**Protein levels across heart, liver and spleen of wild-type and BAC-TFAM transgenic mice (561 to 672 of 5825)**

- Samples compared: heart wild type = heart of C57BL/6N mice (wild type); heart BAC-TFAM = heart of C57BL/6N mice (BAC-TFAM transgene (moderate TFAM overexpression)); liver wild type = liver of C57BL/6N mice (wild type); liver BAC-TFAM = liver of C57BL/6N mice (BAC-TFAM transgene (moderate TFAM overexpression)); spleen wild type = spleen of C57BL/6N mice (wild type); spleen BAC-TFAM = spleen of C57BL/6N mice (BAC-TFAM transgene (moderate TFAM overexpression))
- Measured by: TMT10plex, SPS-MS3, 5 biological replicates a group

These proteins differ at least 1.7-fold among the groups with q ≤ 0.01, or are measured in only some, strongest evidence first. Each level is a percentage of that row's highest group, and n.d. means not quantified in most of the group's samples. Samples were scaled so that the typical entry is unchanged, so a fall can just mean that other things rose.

- Myo1b Unconventional myosin-Ib  heart wild type = 8, heart BAC-TFAM = 9, liver wild type = 100, liver BAC-TFAM = 96, spleen wild type = 2, spleen BAC-TFAM = 2
- Tnk2 Activated CDC42 kinase 1  heart wild type = 4, heart BAC-TFAM = 3, liver wild type = 49, liver BAC-TFAM = 43, spleen wild type = 99, spleen BAC-TFAM = 100
- Aatf Protein AATF  heart wild type = 3, heart BAC-TFAM = 3, liver wild type = 29, liver BAC-TFAM = 26, spleen wild type = 100, spleen BAC-TFAM = 90
- Pygo2 Pygopus 2  heart wild type = 4, heart BAC-TFAM = 4, liver wild type = 3, liver BAC-TFAM = 2, spleen wild type = 100, spleen BAC-TFAM = 97
- Mpo Myeloperoxidase  heart wild type = n.d., heart BAC-TFAM = n.d., liver wild type = 1, liver BAC-TFAM = <1, spleen wild type = 100, spleen BAC-TFAM = 97
- Pccb Propionyl-CoA carboxylase beta chain, mitochondrial  heart wild type = 73, heart BAC-TFAM = 100, liver wild type = 31, liver BAC-TFAM = 31, spleen wild type = 2, spleen BAC-TFAM = 2
- Pdhb Pyruvate dehydrogenase E1 component subunit beta, mitochondrial  heart wild type = 87, heart BAC-TFAM = 100, liver wild type = 9, liver BAC-TFAM = 10, spleen wild type = 4, spleen BAC-TFAM = 3
- Myo9a Unconventional myosin-IXa  heart wild type = 28, heart BAC-TFAM = 30, liver wild type = 3, liver BAC-TFAM = 2, spleen wild type = 98, spleen BAC-TFAM = 100
- Ppp1r9b Neurabin-2  heart wild type = 13, heart BAC-TFAM = 12, liver wild type = 5, liver BAC-TFAM = 5, spleen wild type = 95, spleen BAC-TFAM = 100
- Serpinb6b NK13  heart wild type = 80, heart BAC-TFAM = 100, liver wild type = 2, liver BAC-TFAM = 2, spleen wild type = 30, spleen BAC-TFAM = 32
- Lbh Protein LBH  heart wild type = 92, heart BAC-TFAM = 100, liver wild type = 3, liver BAC-TFAM = 3, spleen wild type = 35, spleen BAC-TFAM = 36
- Zgpat Zinc finger CCCH-type with G patch domain-containing protein  heart wild type = 4, heart BAC-TFAM = 5, liver wild type = 32, liver BAC-TFAM = 34, spleen wild type = 100, spleen BAC-TFAM = 100
- Ndufb7 NADH dehydrogenase [ubiquinone] 1 beta subcomplex subunit 7  heart wild type = 100, heart BAC-TFAM = 93, liver wild type = 10, liver BAC-TFAM = 9, spleen wild type = 4, spleen BAC-TFAM = 4
- Pold1 DNA polymerase delta catalytic subunit  heart wild type = 4, heart BAC-TFAM = 3, liver wild type = 6, liver BAC-TFAM = 5, spleen wild type = 95, spleen BAC-TFAM = 100
- Rrp7a Ribosomal RNA-processing protein 7 homolog A  heart wild type = 4, heart BAC-TFAM = 4, liver wild type = 20, liver BAC-TFAM = 19, spleen wild type = 90, spleen BAC-TFAM = 100
- Ankib1 Ankyrin repeat and IBR domain-containing protein 1  heart wild type = 2, heart BAC-TFAM = 2, liver wild type = 33, liver BAC-TFAM = 29, spleen wild type = 99, spleen BAC-TFAM = 100
- Slc25a12 Electrogenic aspartate/glutamate antiporter SLC25A12, mitochondrial  heart wild type = 79, heart BAC-TFAM = 100, liver wild type = 5, liver BAC-TFAM = 4, spleen wild type = 8, spleen BAC-TFAM = 8
- Nfya Nuclear transcription factor Y subunit alpha  heart wild type = 13, heart BAC-TFAM = 14, liver wild type = 2, liver BAC-TFAM = 2, spleen wild type = 100, spleen BAC-TFAM = 79
- H2-Q10 H-2 class I histocompatibility antigen, Q10 alpha chain  heart wild type = 2, heart BAC-TFAM = 2, liver wild type = 87, liver BAC-TFAM = 100, spleen wild type = 8, spleen BAC-TFAM = 7
- Sord Sorbitol dehydrogenase  heart wild type = 9, heart BAC-TFAM = 11, liver wild type = 95, liver BAC-TFAM = 100, spleen wild type = 3, spleen BAC-TFAM = 4
- Rpp38 Ribonuclease P protein subunit p38  heart wild type = n.d., heart BAC-TFAM = n.d., liver wild type = 3, liver BAC-TFAM = 3, spleen wild type = 92, spleen BAC-TFAM = 100
- Trmt2a tRNA (uracil-5-)-methyltransferase homolog A  heart wild type = 2, heart BAC-TFAM = 1, liver wild type = 15, liver BAC-TFAM = 16, spleen wild type = 95, spleen BAC-TFAM = 100
- Prepl Prolyl endopeptidase-like  heart wild type = 90, heart BAC-TFAM = 100, liver wild type = n.d., liver BAC-TFAM = n.d., spleen wild type = 1, spleen BAC-TFAM = 1
- Ehd4 EH domain-containing protein 4  heart wild type = 100, heart BAC-TFAM = 100, liver wild type = 4, liver BAC-TFAM = 4, spleen wild type = 23, spleen BAC-TFAM = 26
- Syne1 Nesprin-1  heart wild type = 100, heart BAC-TFAM = 96, liver wild type = 5, liver BAC-TFAM = 6, spleen wild type = 28, spleen BAC-TFAM = 27
- Rc3h2 Roquin-2  heart wild type = 99, heart BAC-TFAM = 100, liver wild type = n.d., liver BAC-TFAM = n.d., spleen wild type = 1, spleen BAC-TFAM = 1
- Ndufa10 NADH dehydrogenase [ubiquinone] 1 alpha subcomplex subunit 10, mitochondrial  heart wild type = 100, heart BAC-TFAM = 100, liver wild type = 16, liver BAC-TFAM = 17, spleen wild type = 3, spleen BAC-TFAM = 3
- Pak4 Serine/threonine-protein kinase PAK 4  heart wild type = 2, heart BAC-TFAM = 2, liver wild type = 100, liver BAC-TFAM = 73, spleen wild type = 12, spleen BAC-TFAM = 12
- Dnajc24 DnaJ homolog subfamily C member 24  heart wild type = <1, heart BAC-TFAM = 1, liver wild type = 82, liver BAC-TFAM = 100, spleen wild type = 43, spleen BAC-TFAM = 44
- Npnt Nephronectin  heart wild type = 16, heart BAC-TFAM = 11, liver wild type = 2, liver BAC-TFAM = 2, spleen wild type = 100, spleen BAC-TFAM = 98
- Cd34 Hematopoietic progenitor cell antigen CD34  heart wild type = 95, heart BAC-TFAM = 100, liver wild type = n.d., liver BAC-TFAM = n.d., spleen wild type = <1, spleen BAC-TFAM = <1
- Mapkapk3 MAP kinase-activated protein kinase 3  heart wild type = 97, heart BAC-TFAM = 94, liver wild type = 3, liver BAC-TFAM = 4, spleen wild type = 99, spleen BAC-TFAM = 100
- Pgrmc1 Membrane-associated progesterone receptor component 1  heart wild type = 5, heart BAC-TFAM = 4, liver wild type = 100, liver BAC-TFAM = 81, spleen wild type = 7, spleen BAC-TFAM = 7
- Ada Adenosine deaminase  heart wild type = 5, heart BAC-TFAM = 5, liver wild type = 30, liver BAC-TFAM = 31, spleen wild type = 100, spleen BAC-TFAM = 98
- Snrnp35 U11/U12 small nuclear ribonucleoprotein 35 kDa protein  heart wild type = 2, heart BAC-TFAM = 2, liver wild type = 100, liver BAC-TFAM = 93, spleen wild type = 21, spleen BAC-TFAM = 21
- Faim Fas apoptotic inhibitory molecule 1  heart wild type = 5, heart BAC-TFAM = 5, liver wild type = 58, liver BAC-TFAM = 62, spleen wild type = 94, spleen BAC-TFAM = 100
- Hdhd3 Haloacid dehalogenase-like hydrolase domain-containing protein 3  heart wild type = 2, heart BAC-TFAM = 2, liver wild type = 100, liver BAC-TFAM = 97, spleen wild type = n.d., spleen BAC-TFAM = n.d.
- Me3 NADP-dependent malic enzyme, mitochondrial  heart wild type = 74, heart BAC-TFAM = 100, liver wild type = n.d., liver BAC-TFAM = n.d., spleen wild type = <1, spleen BAC-TFAM = <1
- Nnt NAD(P) transhydrogenase, mitochondrial  heart wild type = 100, heart BAC-TFAM = 87, liver wild type = 18, liver BAC-TFAM = 19, spleen wild type = 3, spleen BAC-TFAM = 4
- Snx7 Sorting nexin-7  heart wild type = 6, heart BAC-TFAM = 5, liver wild type = 100, liver BAC-TFAM = 99, spleen wild type = 25, spleen BAC-TFAM = 24
- Tst Thiosulfate sulfurtransferase  heart wild type = 23, heart BAC-TFAM = 30, liver wild type = 94, liver BAC-TFAM = 100, spleen wild type = 3, spleen BAC-TFAM = 4
- Nmnat3 Nicotinamide/nicotinic acid mononucleotide adenylyltransferase 3  heart wild type = 89, heart BAC-TFAM = 100, liver wild type = 12, liver BAC-TFAM = 15, spleen wild type = 2, spleen BAC-TFAM = 2
- Cyth1 Cytohesin-1  heart wild type = 100, heart BAC-TFAM = 99, liver wild type = 5, liver BAC-TFAM = 6, spleen wild type = 79, spleen BAC-TFAM = 81
- Col5a2 Collagen alpha-2(V) chain  heart wild type = 100, heart BAC-TFAM = 96, liver wild type = 6, liver BAC-TFAM = 7, spleen wild type = 2, spleen BAC-TFAM = 2
- Znf592 Zinc finger protein 592  heart wild type = 5, heart BAC-TFAM = 4, liver wild type = 6, liver BAC-TFAM = 5, spleen wild type = 100, spleen BAC-TFAM = 99
- Mrpl19 Large ribosomal subunit protein bL19m  heart wild type = 94, heart BAC-TFAM = 100, liver wild type = 51, liver BAC-TFAM = 50, spleen wild type = 3, spleen BAC-TFAM = 4
- Atl3 Atlastin-3  heart wild type = 2, heart BAC-TFAM = 2, liver wild type = 92, liver BAC-TFAM = 100, spleen wild type = 30, spleen BAC-TFAM = 35
- Sult2a8 Sulfotransferase 2A8  heart wild type = n.d., heart BAC-TFAM = n.d., liver wild type = 100, liver BAC-TFAM = 96, spleen wild type = <1, spleen BAC-TFAM = <1
- Rdh13 Retinol dehydrogenase 13  heart wild type = 82, heart BAC-TFAM = 100, liver wild type = 38, liver BAC-TFAM = 34, spleen wild type = 4, spleen BAC-TFAM = 4
- Mtif2 Translation initiation factor IF-2, mitochondrial  heart wild type = 100, heart BAC-TFAM = 99, liver wild type = 32, liver BAC-TFAM = 30, spleen wild type = 4, spleen BAC-TFAM = 4
- Ugdh UDP-glucose 6-dehydrogenase  heart wild type = 4, heart BAC-TFAM = 4, liver wild type = 100, liver BAC-TFAM = 79, spleen wild type = 6, spleen BAC-TFAM = 6
- Ccdc28a Coiled-coil domain containing 28A  heart wild type = 88, heart BAC-TFAM = 100, liver wild type = 20, liver BAC-TFAM = 17, spleen wild type = 5, spleen BAC-TFAM = 5
- Kif13a Kinesin-like protein KIF13A  heart wild type = 94, heart BAC-TFAM = 100, liver wild type = 4, liver BAC-TFAM = 4, spleen wild type = 11, spleen BAC-TFAM = 12
- Ikzf3 Zinc finger protein Aiolos  heart wild type = n.d., heart BAC-TFAM = n.d., liver wild type = 1, liver BAC-TFAM = 2, spleen wild type = 93, spleen BAC-TFAM = 100
- Casp7 Caspase-7  heart wild type = 3, heart BAC-TFAM = 4, liver wild type = 83, liver BAC-TFAM = 100, spleen wild type = 56, spleen BAC-TFAM = 54
- Crocc Rootletin  heart wild type = 53, heart BAC-TFAM = 51, liver wild type = 4, liver BAC-TFAM = 3, spleen wild type = 100, spleen BAC-TFAM = 100
- Commd8 COMM domain-containing protein 8  heart wild type = 5, heart BAC-TFAM = 5, liver wild type = 32, liver BAC-TFAM = 33, spleen wild type = 100, spleen BAC-TFAM = 100
- Ear6 Ear6 protein  heart wild type = n.d., heart BAC-TFAM = n.d., liver wild type = <1, liver BAC-TFAM = <1, spleen wild type = 87, spleen BAC-TFAM = 100
- Myo5a Unconventional myosin-Va  heart wild type = 3, heart BAC-TFAM = 3, liver wild type = n.d., liver BAC-TFAM = n.d., spleen wild type = 92, spleen BAC-TFAM = 100
- Chd3 Chromodomain helicase DNA binding protein 3  heart wild type = n.d., heart BAC-TFAM = n.d., liver wild type = 2, liver BAC-TFAM = 2, spleen wild type = 100, spleen BAC-TFAM = 95
- Med4 Mediator of RNA polymerase II transcription subunit 4  heart wild type = 5, heart BAC-TFAM = 5, liver wild type = 100, liver BAC-TFAM = 91, spleen wild type = 90, spleen BAC-TFAM = 92
- Lnx2 Ligand of Numb protein X 2  heart wild type = 100, heart BAC-TFAM = 89, liver wild type = 4, liver BAC-TFAM = 3, spleen wild type = 36, spleen BAC-TFAM = 33
- Noa1 Nitric oxide-associated protein 1  heart wild type = 97, heart BAC-TFAM = 100, liver wild type = 1, liver BAC-TFAM = 2, spleen wild type = n.d., spleen BAC-TFAM = n.d.
- Ppp1r18 Phostensin  heart wild type = 8, heart BAC-TFAM = 7, liver wild type = 4, liver BAC-TFAM = 3, spleen wild type = 100, spleen BAC-TFAM = 95
- Rfc4 Replication factor C subunit 4  heart wild type = 5, heart BAC-TFAM = 5, liver wild type = 41, liver BAC-TFAM = 44, spleen wild type = 100, spleen BAC-TFAM = 91
- Pdlim3 PDZ and LIM domain protein 3  heart wild type = 100, heart BAC-TFAM = 92, liver wild type = 4, liver BAC-TFAM = 5, spleen wild type = 81, spleen BAC-TFAM = 75
- Trmu Mitochondrial tRNA-specific 2-thiouridylase 1  heart wild type = 76, heart BAC-TFAM = 100, liver wild type = 9, liver BAC-TFAM = 9, spleen wild type = 3, spleen BAC-TFAM = 4
- Sncg Gamma-synuclein  heart wild type = 100, heart BAC-TFAM = 100, liver wild type = 3, liver BAC-TFAM = 3, spleen wild type = 11, spleen BAC-TFAM = 11
- Pah Phenylalanine-4-hydroxylase  heart wild type = n.d., heart BAC-TFAM = n.d., liver wild type = 100, liver BAC-TFAM = 80, spleen wild type = <1, spleen BAC-TFAM = <1
- Epb41l5 Band 4.1-like protein 5  heart wild type = n.d., heart BAC-TFAM = n.d., liver wild type = 100, liver BAC-TFAM = 95, spleen wild type = 2, spleen BAC-TFAM = 2
- Cep350 Centrosome-associated protein 350  heart wild type = n.d., heart BAC-TFAM = n.d., liver wild type = 2, liver BAC-TFAM = 2, spleen wild type = 100, spleen BAC-TFAM = 96
- Dlst Dihydrolipoyllysine-residue succinyltransferase component of 2-oxoglutarate dehydrogenase complex, mitochondrial  heart wild type = 100, heart BAC-TFAM = 94, liver wild type = 29, liver BAC-TFAM = 28, spleen wild type = 6, spleen BAC-TFAM = 6
- Aacs Acetoacetyl-CoA synthetase  heart wild type = 2, heart BAC-TFAM = 2, liver wild type = 59, liver BAC-TFAM = 100, spleen wild type = 12, spleen BAC-TFAM = 13
- Dhrs4 Dehydrogenase/reductase SDR family member 4  heart wild type = 93, heart BAC-TFAM = 100, liver wild type = 36, liver BAC-TFAM = 38, spleen wild type = 3, spleen BAC-TFAM = 3
- Vhl von Hippel-Lindau disease tumor suppressor  heart wild type = 3, heart BAC-TFAM = 4, liver wild type = 100, liver BAC-TFAM = 86, spleen wild type = 10, spleen BAC-TFAM = 11
- Nfkbie NF-kappa-B inhibitor epsilon  heart wild type = n.d., heart BAC-TFAM = n.d., liver wild type = 2, liver BAC-TFAM = 2, spleen wild type = 90, spleen BAC-TFAM = 100
- Thnsl1 Threonine synthase-like 1  heart wild type = 90, heart BAC-TFAM = 100, liver wild type = 4, liver BAC-TFAM = 5, spleen wild type = 2, spleen BAC-TFAM = 1
- Fbln1 Fibulin-1  heart wild type = 100, heart BAC-TFAM = 80, liver wild type = 13, liver BAC-TFAM = 15, spleen wild type = 3, spleen BAC-TFAM = 3
- Cox5b Cytochrome c oxidase subunit 5B, mitochondrial  heart wild type = 96, heart BAC-TFAM = 100, liver wild type = 47, liver BAC-TFAM = 45, spleen wild type = 5, spleen BAC-TFAM = 5
- Vipas39 Spermatogenesis-defective protein 39 homolog  heart wild type = 88, heart BAC-TFAM = 86, liver wild type = 5, liver BAC-TFAM = 5, spleen wild type = 97, spleen BAC-TFAM = 100
- Smg7 Nonsense-mediated mRNA decay factor SMG7  heart wild type = 3, heart BAC-TFAM = 3, liver wild type = 38, liver BAC-TFAM = 40, spleen wild type = 97, spleen BAC-TFAM = 100
- Vav1 Proto-oncogene vav  heart wild type = n.d., heart BAC-TFAM = n.d., liver wild type = 1, liver BAC-TFAM = 2, spleen wild type = 91, spleen BAC-TFAM = 100
- Postn Periostin  heart wild type = 100, heart BAC-TFAM = 86, liver wild type = 3, liver BAC-TFAM = 3, spleen wild type = 3, spleen BAC-TFAM = 2
- Ndufs7 NADH dehydrogenase [ubiquinone] iron-sulfur protein 7, mitochondrial  heart wild type = 83, heart BAC-TFAM = 100, liver wild type = 26, liver BAC-TFAM = 22, spleen wild type = 4, spleen BAC-TFAM = 4
- Sap130 Histone deacetylase complex subunit SAP130  heart wild type = 6, heart BAC-TFAM = 6, liver wild type = 4, liver BAC-TFAM = 3, spleen wild type = 99, spleen BAC-TFAM = 100
- Lsp1 Lymphocyte specific 1  heart wild type = 3, heart BAC-TFAM = 3, liver wild type = 3, liver BAC-TFAM = 4, spleen wild type = 100, spleen BAC-TFAM = 96
- Sbf2 Myotubularin-related protein 13  heart wild type = n.d., heart BAC-TFAM = n.d., liver wild type = 100, liver BAC-TFAM = 88, spleen wild type = <1, spleen BAC-TFAM = <1
- Lyz2 Lysozyme C-2  heart wild type = 2, heart BAC-TFAM = 1, liver wild type = 22, liver BAC-TFAM = 26, spleen wild type = 98, spleen BAC-TFAM = 100
- Ivns1abp Influenza virus NS1A-binding protein homolog  heart wild type = 100, heart BAC-TFAM = 92, liver wild type = 3, liver BAC-TFAM = 3, spleen wild type = 24, spleen BAC-TFAM = 22
- Gnmt Glycine N-methyltransferase  heart wild type = n.d., heart BAC-TFAM = n.d., liver wild type = 100, liver BAC-TFAM = 79, spleen wild type = <1, spleen BAC-TFAM = 1
- Immt MICOS complex subunit Mic60  heart wild type = 84, heart BAC-TFAM = 100, liver wild type = 13, liver BAC-TFAM = 11, spleen wild type = 5, spleen BAC-TFAM = 4
- Mrps33 Small ribosomal subunit protein mS33  heart wild type = 30, heart BAC-TFAM = 31, liver wild type = 100, liver BAC-TFAM = 77, spleen wild type = 4, spleen BAC-TFAM = 4
- Fabp4 Fatty acid-binding protein, adipocyte  heart wild type = 100, heart BAC-TFAM = 90, liver wild type = 4, liver BAC-TFAM = 4, spleen wild type = 4, spleen BAC-TFAM = 4
- Ccdc102a Coiled-coil domain-containing protein 102A  heart wild type = n.d., heart BAC-TFAM = n.d., liver wild type = 2, liver BAC-TFAM = 1, spleen wild type = 93, spleen BAC-TFAM = 100
- Got2 Aspartate aminotransferase, mitochondrial  heart wild type = 91, heart BAC-TFAM = 100, liver wild type = 23, liver BAC-TFAM = 19, spleen wild type = 5, spleen BAC-TFAM = 5
- Qprt Nicotinate-nucleotide pyrophosphorylase [carboxylating]  heart wild type = n.d., heart BAC-TFAM = n.d., liver wild type = 100, liver BAC-TFAM = 97, spleen wild type = 2, spleen BAC-TFAM = 2
- Fam133b Protein FAM133B  heart wild type = 8, heart BAC-TFAM = 8, liver wild type = 4, liver BAC-TFAM = 4, spleen wild type = 98, spleen BAC-TFAM = 100
- Cox5a Cytochrome c oxidase subunit 5A, mitochondrial  heart wild type = 95, heart BAC-TFAM = 100, liver wild type = 9, liver BAC-TFAM = 7, spleen wild type = 4, spleen BAC-TFAM = 3
- Mmut Methylmalonyl-CoA mutase, mitochondrial  heart wild type = 100, heart BAC-TFAM = 100, liver wild type = 53, liver BAC-TFAM = 49, spleen wild type = 5, spleen BAC-TFAM = 6
- Fen1 Flap endonuclease 1  heart wild type = n.d., heart BAC-TFAM = n.d., liver wild type = 3, liver BAC-TFAM = 4, spleen wild type = 100, spleen BAC-TFAM = 87
- Akap12 A-kinase anchor protein 12  heart wild type = 87, heart BAC-TFAM = 89, liver wild type = 6, liver BAC-TFAM = 6, spleen wild type = 97, spleen BAC-TFAM = 100
- Afg1l AFG1-like ATPase  heart wild type = 82, heart BAC-TFAM = 100, liver wild type = 11, liver BAC-TFAM = 11, spleen wild type = 3, spleen BAC-TFAM = 3
- Ogdh 2-oxoglutarate dehydrogenase complex component E1  heart wild type = 87, heart BAC-TFAM = 100, liver wild type = 10, liver BAC-TFAM = 11, spleen wild type = 5, spleen BAC-TFAM = 5
- D2hgdh D-2-hydroxyglutarate dehydrogenase, mitochondrial  heart wild type = 91, heart BAC-TFAM = 100, liver wild type = 2, liver BAC-TFAM = 2, spleen wild type = n.d., spleen BAC-TFAM = n.d.
- Ypel5 Protein yippee-like 5  heart wild type = 4, heart BAC-TFAM = 4, liver wild type = 60, liver BAC-TFAM = 55, spleen wild type = 94, spleen BAC-TFAM = 100
- Zfp512b Zinc finger protein 512B  heart wild type = 3, heart BAC-TFAM = 4, liver wild type = 7, liver BAC-TFAM = 8, spleen wild type = 85, spleen BAC-TFAM = 100
- Guf1 Translation factor Guf1, mitochondrial  heart wild type = 74, heart BAC-TFAM = 100, liver wild type = 8, liver BAC-TFAM = 9, spleen wild type = 2, spleen BAC-TFAM = 3
- Prmt5 Protein arginine N-methyltransferase 5  heart wild type = 4, heart BAC-TFAM = 4, liver wild type = 70, liver BAC-TFAM = 68, spleen wild type = 89, spleen BAC-TFAM = 100
- Mdc1 Mediator of DNA damage checkpoint protein 1  heart wild type = 5, heart BAC-TFAM = 5, liver wild type = 10, liver BAC-TFAM = 10, spleen wild type = 100, spleen BAC-TFAM = 82
- Cox6c Cytochrome c oxidase subunit 6C  heart wild type = 100, heart BAC-TFAM = 97, liver wild type = 21, liver BAC-TFAM = 16, spleen wild type = 4, spleen BAC-TFAM = 4
- Sp100 Nuclear autoantigen Sp-100  heart wild type = 9, heart BAC-TFAM = 9, liver wild type = 4, liver BAC-TFAM = 6, spleen wild type = 94, spleen BAC-TFAM = 100
- Pold3 DNA polymerase delta subunit 3  heart wild type = n.d., heart BAC-TFAM = n.d., liver wild type = 1, liver BAC-TFAM = 1, spleen wild type = 100, spleen BAC-TFAM = 96